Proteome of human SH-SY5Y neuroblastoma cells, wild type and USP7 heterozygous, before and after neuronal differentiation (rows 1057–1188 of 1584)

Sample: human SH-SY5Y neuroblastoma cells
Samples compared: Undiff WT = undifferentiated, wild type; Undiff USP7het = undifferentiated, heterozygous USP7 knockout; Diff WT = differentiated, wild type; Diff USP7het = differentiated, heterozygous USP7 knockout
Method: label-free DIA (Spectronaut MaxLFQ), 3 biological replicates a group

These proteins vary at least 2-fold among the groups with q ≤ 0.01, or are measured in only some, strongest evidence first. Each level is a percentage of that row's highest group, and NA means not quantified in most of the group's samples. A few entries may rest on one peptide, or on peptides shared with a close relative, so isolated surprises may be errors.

CCDC180, Coiled-coil domain-containing protein 180 [Q9P1Z9] — Undiff WT = 77, Undiff USP7het = 100, Diff WT = 23, Diff USP7het = 50
C1orf122, Uncharacterized protein C1orf122 [Q6ZSJ8] — Undiff WT = 36, Undiff USP7het = 32, Diff WT = 66, Diff USP7het = 100
ALDH16A1, Aldehyde dehydrogenase family 16 member A1 [Q8IZ83] — Undiff WT = 100, Undiff USP7het = 98, Diff WT = 47, Diff USP7het = 51
TENM3, Teneurin-3 [Q9P273] — Undiff WT = 71, Undiff USP7het = 28, Diff WT = 73, Diff USP7het = 100
HMBS, Porphobilinogen deaminase [P08397] — Undiff WT = 100, Undiff USP7het = 94, Diff WT = 57, Diff USP7het = 45
LRBA, Lipopolysaccharide-responsive and beige-like anchor protein [P50851] — Undiff WT = 49, Undiff USP7het = 46, Diff WT = 96, Diff USP7het = 100
ISL1, Insulin gene enhancer protein ISL-1 [P61371] — Undiff WT = 89, Undiff USP7het = 42, Diff WT = 100, Diff USP7het = 99
OSBPL1A, Oxysterol-binding protein-related protein 1 [Q9BXW6] — Undiff WT = 55, Undiff USP7het = 100, Diff WT = NA, Diff USP7het = 23
GNA13, Guanine nucleotide-binding protein subunit alpha-13 [Q14344] — Undiff WT = 48, Undiff USP7het = 49, Diff WT = 100, Diff USP7het = 92
IFT52, Intraflagellar transport protein 52 homolog [Q9Y366] — Undiff WT = NA, Undiff USP7het = 96, Diff WT = 25, Diff USP7het = 100
DHCR24, Isoform of Q15392, Delta(24)-sterol reductase [A0A0A0MTI1] — Undiff WT = 38, Undiff USP7het = 78, Diff WT = 100, Diff USP7het = 75
LTN1, E3 ubiquitin-protein ligase listerin [O94822] — Undiff WT = 94, Undiff USP7het = 100, Diff WT = 46, Diff USP7het = 44
CHMP2A, Charged multivesicular body protein 2a [O43633] — Undiff WT = 48, Undiff USP7het = 68, Diff WT = 71, Diff USP7het = 100
NMD3, 60S ribosomal export protein NMD3 [Q96D46] — Undiff WT = 87, Undiff USP7het = 100, Diff WT = 38, Diff USP7het = 36
POLR1A, DNA-directed RNA polymerase I subunit RPA1 [O95602] — Undiff WT = 96, Undiff USP7het = 100, Diff WT = 48, Diff USP7het = 52
PIN4, Peptidyl-prolyl cis-trans isomerase NIMA-interacting 4 [Q9Y237] — Undiff WT = 96, Undiff USP7het = 83, Diff WT = 100, Diff USP7het = 49
ARMCX2, Armadillo repeat-containing X-linked protein 2 [Q7L311] — Undiff WT = 42, Undiff USP7het = 44, Diff WT = 100, Diff USP7het = 98
EPN1, Epsin-1 [Q9Y6I3] — Undiff WT = 50, Undiff USP7het = 41, Diff WT = 100, Diff USP7het = 87
RPL37A, Large ribosomal subunit protein eL43 [P61513] — Undiff WT = 92, Undiff USP7het = 100, Diff WT = 41, Diff USP7het = 49
STRIP1, Striatin-interacting protein 1 [Q5VSL9] — Undiff WT = 35, Undiff USP7het = 43, Diff WT = 89, Diff USP7het = 100
TMEM106B, Transmembrane protein 106B [Q9NUM4] — Undiff WT = 44, Undiff USP7het = 100, Diff WT = 25, Diff USP7het = 63
KLC4, Kinesin light chain 4 [Q9NSK0] — Undiff WT = 49, Undiff USP7het = 44, Diff WT = 100, Diff USP7het = 93
CNOT11, CCR4-NOT transcription complex subunit 11 [Q9UKZ1] — Undiff WT = 36, Undiff USP7het = 51, Diff WT = 60, Diff USP7het = 100
GAREM1, GRB2-associated and regulator of MAPK protein 1 [Q9H706] — Undiff WT = 100, Undiff USP7het = 30, Diff WT = NA, Diff USP7het = NA
PLEKHA5, Pleckstrin homology domain-containing family A member 5 [Q9HAU0] — Undiff WT = 35, Undiff USP7het = 100, Diff WT = 76, Diff USP7het = 99
SF3B5, Splicing factor 3B subunit 5 [Q9BWJ5] — Undiff WT = 96, Undiff USP7het = 69, Diff WT = 100, Diff USP7het = 31
PPP1R13B, Apoptosis-stimulating of p53 protein 1 [Q96KQ4] — Undiff WT = 47, Undiff USP7het = 100, Diff WT = 20, Diff USP7het = NA
LSG1, Large subunit GTPase 1 homolog [Q9H089] — Undiff WT = 82, Undiff USP7het = 100, Diff WT = 52, Diff USP7het = 48
NLGN2, Neuroligin-2 [Q8NFZ4] — Undiff WT = 25, Undiff USP7het = 64, Diff WT = 58, Diff USP7het = 100
SHARPIN, Sharpin [Q9H0F6] — Undiff WT = NA, Undiff USP7het = 25, Diff WT = 35, Diff USP7het = 100
AKAP13, A-kinase anchor protein 13 [Q12802] — Undiff WT = 50, Undiff USP7het = 42, Diff WT = 100, Diff USP7het = 77
KIF3A, Kinesin-like protein KIF3A [Q9Y496] — Undiff WT = 41, Undiff USP7het = 47, Diff WT = 100, Diff USP7het = 80
CLTCL1, Clathrin heavy chain 2 [P53675] — Undiff WT = 100, Undiff USP7het = 99, Diff WT = 32, Diff USP7het = NA
EXOG, Nuclease EXOG, mitochondrial [Q9Y2C4] — Undiff WT = NA, Undiff USP7het = 20, Diff WT = 100, Diff USP7het = 27
MORC3, MORC family CW-type zinc finger protein 3 [Q14149] — Undiff WT = 86, Undiff USP7het = 100, Diff WT = 35, Diff USP7het = 54
TBC1D24, TBC1 domain family member 24 [Q9ULP9] — Undiff WT = 39, Undiff USP7het = 60, Diff WT = 82, Diff USP7het = 100
COQ9, Ubiquinone biosynthesis protein COQ9, mitochondrial [O75208] — Undiff WT = 43, Undiff USP7het = 43, Diff WT = 99, Diff USP7het = 100
CAMK1, Calcium/calmodulin-dependent protein kinase type 1 [Q14012] — Undiff WT = 40, Undiff USP7het = 75, Diff WT = 89, Diff USP7het = 100
PPP2R5A, Serine/threonine-protein phosphatase 2A 56 kDa regulatory subunit alpha isoform [Q15172] — Undiff WT = 73, Undiff USP7het = 100, Diff WT = 23, Diff USP7het = 45
PSMG3, Proteasome assembly chaperone 3 [Q9BT73] — Undiff WT = 100, Undiff USP7het = 96, Diff WT = 43, Diff USP7het = 42
FBLN1, Fibulin-1 [P23142] — Undiff WT = 20, Undiff USP7het = 32, Diff WT = 100, Diff USP7het = 63
ECHDC1, Ethylmalonyl-CoA decarboxylase [Q9NTX5] — Undiff WT = 85, Undiff USP7het = 100, Diff WT = 50, Diff USP7het = 54
MRRF, Ribosome-recycling factor, mitochondrial [Q96E11] — Undiff WT = 75, Undiff USP7het = 100, Diff WT = 29, Diff USP7het = 43
STK38, Serine/threonine-protein kinase 38 [Q15208] — Undiff WT = 51, Undiff USP7het = 43, Diff WT = 95, Diff USP7het = 100
PXDN, Peroxidasin homolog [Q92626] — Undiff WT = 56, Undiff USP7het = 48, Diff WT = 92, Diff USP7het = 100
BICD2, Protein bicaudal D homolog 2 [Q8TD16] — Undiff WT = 97, Undiff USP7het = 100, Diff WT = 49, Diff USP7het = 47
AP3B2, AP-3 complex subunit beta-2 [Q13367] — Undiff WT = 38, Undiff USP7het = 74, Diff WT = 100, Diff USP7het = 96
CCNY, Cyclin-Y [Q8ND76] — Undiff WT = 32, Undiff USP7het = 37, Diff WT = 57, Diff USP7het = 100
KLF12, Krueppel-like factor 12 [Q9Y4X4] — Undiff WT = 20, Undiff USP7het = 34, Diff WT = 100, Diff USP7het = 85
TOP2A, DNA topoisomerase 2-alpha [P11388] — Undiff WT = 100, Undiff USP7het = 73, Diff WT = 60, Diff USP7het = 49
RIOX2, Ribosomal oxygenase 2 [Q8IUF8] — Undiff WT = 100, Undiff USP7het = 93, Diff WT = 44, Diff USP7het = 32
CAMK1D, Calcium/calmodulin-dependent protein kinase type 1D [Q8IU85] — Undiff WT = 51, Undiff USP7het = 100, Diff WT = 20, Diff USP7het = 35
UTP6, U3 small nucleolar RNA-associated protein 6 homolog [Q9NYH9] — Undiff WT = 95, Undiff USP7het = 100, Diff WT = 43, Diff USP7het = 51
AK4, Adenylate kinase 4, mitochondrial [P27144] — Undiff WT = 100, Undiff USP7het = 65, Diff WT = 21, Diff USP7het = NA
KIFAP3, Kinesin-associated protein 3 [Q92845] — Undiff WT = 47, Undiff USP7het = 49, Diff WT = 100, Diff USP7het = 95
COX7A2L, Cytochrome c oxidase subunit 7A2-like, mitochondrial [O14548] — Undiff WT = 36, Undiff USP7het = 49, Diff WT = 70, Diff USP7het = 100
MICAL3, [F-actin]-monooxygenase MICAL3 [Q7RTP6] — Undiff WT = 45, Undiff USP7het = 74, Diff WT = 100, Diff USP7het = 89
CD99L2, CD99 antigen-like protein 2 [Q8TCZ2] — Undiff WT = 35, Undiff USP7het = 33, Diff WT = 84, Diff USP7het = 100
TGFBRAP1, Transforming growth factor-beta receptor-associated protein 1 [Q8WUH2] — Undiff WT = 38, Undiff USP7het = 40, Diff WT = 71, Diff USP7het = 100
PAK1, Serine/threonine-protein kinase PAK 1 [Q13153] — Undiff WT = 49, Undiff USP7het = 47, Diff WT = 100, Diff USP7het = 94
VIPAS39, Spermatogenesis-defective protein 39 homolog [Q9H9C1] — Undiff WT = 41, Undiff USP7het = 46, Diff WT = 81, Diff USP7het = 100
KLHL42, Kelch-like protein 42 [Q9P2K6] — Undiff WT = 35, Undiff USP7het = 37, Diff WT = 92, Diff USP7het = 100
ERMP1, Endoplasmic reticulum metallopeptidase 1 [Q7Z2K6] — Undiff WT = 74, Undiff USP7het = 100, Diff WT = 33, Diff USP7het = 96
S100A13, Protein S100-A13 [Q99584] — Undiff WT = 39, Undiff USP7het = 100, Diff WT = NA, Diff USP7het = NA
LRRC8A, Volume-regulated anion channel subunit LRRC8A [Q8IWT6] — Undiff WT = 31, Undiff USP7het = 26, Diff WT = 40, Diff USP7het = 100
ZNF609, Zinc finger protein 609 [O15014] — Undiff WT = 44, Undiff USP7het = 32, Diff WT = 61, Diff USP7het = 100
RPL21, Large ribosomal subunit protein eL21 [P46778] — Undiff WT = 100, Undiff USP7het = 88, Diff WT = 61, Diff USP7het = 48
PYGO2, Pygopus homolog 2 [Q9BRQ0] — Undiff WT = 51, Undiff USP7het = 47, Diff WT = 100, Diff USP7het = 100
SORT1, Sortilin [Q99523] — Undiff WT = 39, Undiff USP7het = 38, Diff WT = 78, Diff USP7het = 100
ASPH, Aspartyl/asparaginyl beta-hydroxylase [Q12797] — Undiff WT = 100, Undiff USP7het = 88, Diff WT = 51, Diff USP7het = 49
SNAPIN, SNARE-associated protein Snapin [O95295] — Undiff WT = 49, Undiff USP7het = 60, Diff WT = 100, Diff USP7het = 88
BMS1, Ribosome biogenesis protein BMS1 homolog [Q14692] — Undiff WT = 92, Undiff USP7het = 100, Diff WT = 51, Diff USP7het = 49
SBF1, Myotubularin-related protein 5 [O95248] — Undiff WT = 21, Undiff USP7het = 64, Diff WT = 85, Diff USP7het = 100
NOA1, Nitric oxide-associated protein 1 [Q8NC60] — Undiff WT = 78, Undiff USP7het = 100, Diff WT = 38, Diff USP7het = 36
FANCD2, Fanconi anemia group D2 protein [Q9BXW9] — Undiff WT = 100, Undiff USP7het = 82, Diff WT = 49, Diff USP7het = 45
EAPP, E2F-associated phosphoprotein [Q56P03] — Undiff WT = 100, Undiff USP7het = 91, Diff WT = 25, Diff USP7het = 68
SPNS1, Protein spinster homolog 1 [Q9H2V7] — Undiff WT = 47, Undiff USP7het = 46, Diff WT = 100, Diff USP7het = 89
PGS1, CDP-diacylglycerol--glycerol-3-phosphate 3-phosphatidyltransferase, mitochondrial [Q32NB8] — Undiff WT = 44, Undiff USP7het = 37, Diff WT = 100, Diff USP7het = 85
KNOP1, Lysine-rich nucleolar protein 1 [Q1ED39] — Undiff WT = 100, Undiff USP7het = 85, Diff WT = 59, Diff USP7het = 41
CDK4, Cyclin-dependent kinase 4 [P11802] — Undiff WT = 100, Undiff USP7het = 99, Diff WT = 42, Diff USP7het = 47
NT5C2, Cytosolic purine 5'-nucleotidase [P49902] — Undiff WT = 52, Undiff USP7het = 46, Diff WT = 100, Diff USP7het = 93
MMAB, Corrinoid adenosyltransferase MMAB [Q96EY8] — Undiff WT = 47, Undiff USP7het = 40, Diff WT = 100, Diff USP7het = 73
PTPRS, Receptor-type tyrosine-protein phosphatase S [Q13332] — Undiff WT = 51, Undiff USP7het = 42, Diff WT = 100, Diff USP7het = 44
CASP9, Caspase-9 [P55211] — Undiff WT = 31, Undiff USP7het = NA, Diff WT = 99, Diff USP7het = 100
SMAP, Small acidic protein [O00193] — Undiff WT = 83, Undiff USP7het = 36, Diff WT = 100, Diff USP7het = 95
SMIM20, Small integral membrane protein 20 [Q8N5G0] — Undiff WT = 36, Undiff USP7het = 38, Diff WT = 81, Diff USP7het = 100
HMBOX1, Homeobox-containing protein 1 [Q6NT76] — Undiff WT = 100, Undiff USP7het = 87, Diff WT = 39, Diff USP7het = 48
MAP3K20, Mitogen-activated protein kinase kinase kinase 20 [Q9NYL2] — Undiff WT = 90, Undiff USP7het = 100, Diff WT = 26, Diff USP7het = 32
RECK, Reversion-inducing cysteine-rich protein with Kazal motifs [O95980] — Undiff WT = NA, Undiff USP7het = NA, Diff WT = 34, Diff USP7het = 100
C2CD5, C2 domain-containing protein 5 [Q86YS7] — Undiff WT = 38, Undiff USP7het = 45, Diff WT = 81, Diff USP7het = 100
SLC27A3, Long-chain fatty acid transport protein 3 [Q5K4L6] — Undiff WT = 37, Undiff USP7het = 54, Diff WT = 46, Diff USP7het = 100
FOXK2, Forkhead box protein K2 [Q01167] — Undiff WT = 38, Undiff USP7het = 57, Diff WT = 100, Diff USP7het = 89
REM2, GTP-binding protein REM 2 [Q8IYK8] — Undiff WT = NA, Undiff USP7het = NA, Diff WT = 100, Diff USP7het = 27
ELOA, Elongin-A [Q14241] — Undiff WT = 100, Undiff USP7het = 74, Diff WT = 59, Diff USP7het = 40
RBX1, E3 ubiquitin-protein ligase RBX1 [P62877] — Undiff WT = 100, Undiff USP7het = 23, Diff WT = NA, Diff USP7het = NA
PRKAA1, 5'-AMP-activated protein kinase catalytic subunit alpha-1 [Q13131] — Undiff WT = 81, Undiff USP7het = 100, Diff WT = 62, Diff USP7het = 50
MDC1, Mediator of DNA damage checkpoint protein 1 [Q14676] — Undiff WT = 100, Undiff USP7het = 68, Diff WT = 79, Diff USP7het = 50
LONRF2, LON peptidase N-terminal domain and RING finger protein 2 [Q1L5Z9] — Undiff WT = 48, Undiff USP7het = 100, Diff WT = 24, Diff USP7het = NA
LAMP2, Lysosome-associated membrane glycoprotein 2 [P13473] — Undiff WT = 22, Undiff USP7het = 46, Diff WT = 100, Diff USP7het = NA
ARID3B, AT-rich interactive domain-containing protein 3B [Q8IVW6] — Undiff WT = NA, Undiff USP7het = NA, Diff WT = 49, Diff USP7het = 100
UBE3C, Ubiquitin-protein ligase E3C [Q15386] — Undiff WT = 89, Undiff USP7het = 100, Diff WT = 49, Diff USP7het = 50
NFIC, Nuclear factor 1 C-type [P08651] — Undiff WT = 100, Undiff USP7het = 92, Diff WT = 40, Diff USP7het = 56
TIMP2, Metalloproteinase inhibitor 2 [P16035] — Undiff WT = NA, Undiff USP7het = NA, Diff WT = 100, Diff USP7het = 42
PHOX2B, Paired mesoderm homeobox protein 2B [Q99453] — Undiff WT = 49, Undiff USP7het = 43, Diff WT = 100, Diff USP7het = 84
PES1, Pescadillo homolog [O00541] — Undiff WT = 90, Undiff USP7het = 100, Diff WT = 63, Diff USP7het = 49
PLCD1, 1-phosphatidylinositol 4,5-bisphosphate phosphodiesterase delta-1 [P51178] — Undiff WT = 34, Undiff USP7het = 100, Diff WT = 25, Diff USP7het = 55
SS18L1, Calcium-responsive transactivator [O75177] — Undiff WT = 37, Undiff USP7het = 41, Diff WT = 100, Diff USP7het = 85
NMNAT1, Nicotinamide/nicotinic acid mononucleotide adenylyltransferase 1 [Q9HAN9] — Undiff WT = 40, Undiff USP7het = 46, Diff WT = 73, Diff USP7het = 100
ALDH1A3, Retinaldehyde dehydrogenase 3 [P47895] — Undiff WT = 37, Undiff USP7het = 49, Diff WT = 96, Diff USP7het = 100
TRMT11, tRNA (guanine(10)-N(2))-methyltransferase TRMT11 [Q7Z4G4] — Undiff WT = 100, Undiff USP7het = 93, Diff WT = 49, Diff USP7het = 40
NIBAN2, Protein Niban 2 [Q96TA1] — Undiff WT = 83, Undiff USP7het = 100, Diff WT = 50, Diff USP7het = 70
CERS6, Ceramide synthase 6 [Q6ZMG9] — Undiff WT = 28, Undiff USP7het = NA, Diff WT = 100, Diff USP7het = 93
FOXP4, Forkhead box protein P4 [Q8IVH2] — Undiff WT = NA, Undiff USP7het = 32, Diff WT = 44, Diff USP7het = 100
CTDSPL2, CTD small phosphatase-like protein 2 [Q05D32] — Undiff WT = 100, Undiff USP7het = 61, Diff WT = 51, Diff USP7het = 38
HMGCS1, Hydroxymethylglutaryl-CoA synthase, cytoplasmic [Q01581] — Undiff WT = 42, Undiff USP7het = 54, Diff WT = 100, Diff USP7het = 84
NOL10, Nucleolar protein 10 [Q9BSC4] — Undiff WT = 74, Undiff USP7het = 100, Diff WT = 28, Diff USP7het = 33
HIRIP3, HIRA-interacting protein 3 [Q9BW71] — Undiff WT = 100, Undiff USP7het = 87, Diff WT = 55, Diff USP7het = 44
PEX3, Peroxisomal biogenesis factor 3 [P56589] — Undiff WT = 100, Undiff USP7het = 88, Diff WT = 32, Diff USP7het = 39
AGPAT1, 1-acyl-sn-glycerol-3-phosphate acyltransferase alpha [Q99943] — Undiff WT = 42, Undiff USP7het = 42, Diff WT = 57, Diff USP7het = 100
RAB2B, Ras-related protein Rab-2B [Q8WUD1] — Undiff WT = 39, Undiff USP7het = 60, Diff WT = 100, Diff USP7het = 74
SSH3, Protein phosphatase Slingshot homolog 3 [Q8TE77] — Undiff WT = 34, Undiff USP7het = 77, Diff WT = 45, Diff USP7het = 100
EFS, Embryonal Fyn-associated substrate [O43281] — Undiff WT = 56, Undiff USP7het = 38, Diff WT = 100, Diff USP7het = 89
SPECC1L, Cytospin-A [Q69YQ0] — Undiff WT = 83, Undiff USP7het = 100, Diff WT = 65, Diff USP7het = 45
RAPH1, Ras-associated and pleckstrin homology domains-containing protein 1 [Q70E73] — Undiff WT = 34, Undiff USP7het = 46, Diff WT = 89, Diff USP7het = 100
COQ7, NADPH-dependent 3-demethoxyubiquinone 3-hydroxylase, mitochondrial [Q99807] — Undiff WT = 42, Undiff USP7het = 66, Diff WT = 33, Diff USP7het = 100
SNX5, Sorting nexin-5 [Q9Y5X3] — Undiff WT = 94, Undiff USP7het = 100, Diff WT = 47, Diff USP7het = 64
EHBP1L1, EH domain-binding protein 1-like protein 1 [Q8N3D4] — Undiff WT = 86, Undiff USP7het = 100, Diff WT = 41, Diff USP7het = 75
CSTF2T, Cleavage stimulation factor subunit 2 tau variant [Q9H0L4] — Undiff WT = 41, Undiff USP7het = 58, Diff WT = 86, Diff USP7het = 100
RFX5, DNA-binding protein RFX5 [P48382] — Undiff WT = 100, Undiff USP7het = 100, Diff WT = 30, Diff USP7het = NA
CYCS, Cytochrome c [P99999] — Undiff WT = 100, Undiff USP7het = 62, Diff WT = 74, Diff USP7het = 49
GRWD1, Glutamate-rich WD repeat-containing protein 1 [Q9BQ67] — Undiff WT = 97, Undiff USP7het = 100, Diff WT = 52, Diff USP7het = 47
PHC1, Polyhomeotic-like protein 1 [P78364] — Undiff WT = 44, Undiff USP7het = 52, Diff WT = 100, Diff USP7het = 98